## Polar metabolites in mouse erythroleukemia (MEL) cells under normal or lowered folate, with or without inosine

Mouse erythroleukemia cells were grown in medium with normal (2,000 nM) or reduced (100 nM) folic acid, with or without 100 µM inosine, and their polar metabolites were measured by targeted HILIC LC-MS. Folate carries one-carbon units needed for de novo purine synthesis and for interconverting serine and glycine, so mild folate depletion can stall purine production in erythroid cells. Inosine can be salvaged into purine nucleotides, bypassing the folate-dependent steps.

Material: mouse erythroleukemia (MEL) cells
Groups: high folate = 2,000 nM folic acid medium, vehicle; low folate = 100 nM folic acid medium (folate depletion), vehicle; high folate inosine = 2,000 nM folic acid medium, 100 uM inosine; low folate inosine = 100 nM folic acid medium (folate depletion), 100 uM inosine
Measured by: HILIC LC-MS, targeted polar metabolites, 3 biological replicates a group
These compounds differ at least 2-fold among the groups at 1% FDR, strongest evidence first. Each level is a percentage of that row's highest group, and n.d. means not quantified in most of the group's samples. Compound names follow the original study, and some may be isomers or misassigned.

| Name | high folate | low folate | high folate inosine | low folate inosine |
| --- | --- | --- | --- | --- |
| Hypoxanthine | 1 | <1 | 64 | 100 |
| Xanthine | 12 | 12 | 100 | 92 |
| PRPP | 63 | 100 | 7 | 7 |
| Ribose 1-phosphate | 42 | 100 | 13 | 12 |
| Serine | 17 | 68 | 27 | 100 |
| Sedoheptulose 7-phosphate | 41 | 28 | 100 | 96 |
| dCTP | 43 | 100 | 16 | 19 |
| Nicotinamide | 24 | 24 | 93 | 100 |
| CAR 2:0 | 39 | 38 | 86 | 100 |
| CDP-choline | 35 | 100 | 45 | 54 |
| Malonyl-CoA | 36 | 42 | 93 | 100 |
| Fructose 6-phosphate or Glucose 1-phosphate | 56 | 46 | 100 | 90 |
| UTP | 100 | 89 | 35 | 34 |
| CAR 3:0 | 100 | 55 | 35 | 32 |
| CTP | 100 | 72 | 34 | 35 |
| UDP | 100 | 100 | 41 | 47 |
| CAR 5:0 | 100 | 62 | 36 | 38 |
| Glycine | 63 | 49 | 100 | 97 |
| Xanthosine | 44 | 56 | 94 | 100 |
| Dihydroxyacetone phosphate | 35 | 37 | 73 | 100 |
| Erythrose 4-phosphate | 100 | 66 | 65 | 45 |
| Lysine | 99 | 100 | 47 | 58 |
| dATP | 86 | 40 | 100 | 99 |
| N-Acetylmethionine | 45 | 48 | 76 | 100 |

Hypoxanthine, xanthine and xanthosine are highest in the inosine-fed cells, as expected from breakdown of the added nucleoside. PRPP, the co-substrate of purine salvage, falls sharply with inosine, and the pyrimidine nucleotides UTP, CTP and UDP are also lower in those cells. Serine is highest under low folate, consistent with reduced one-carbon use of serine.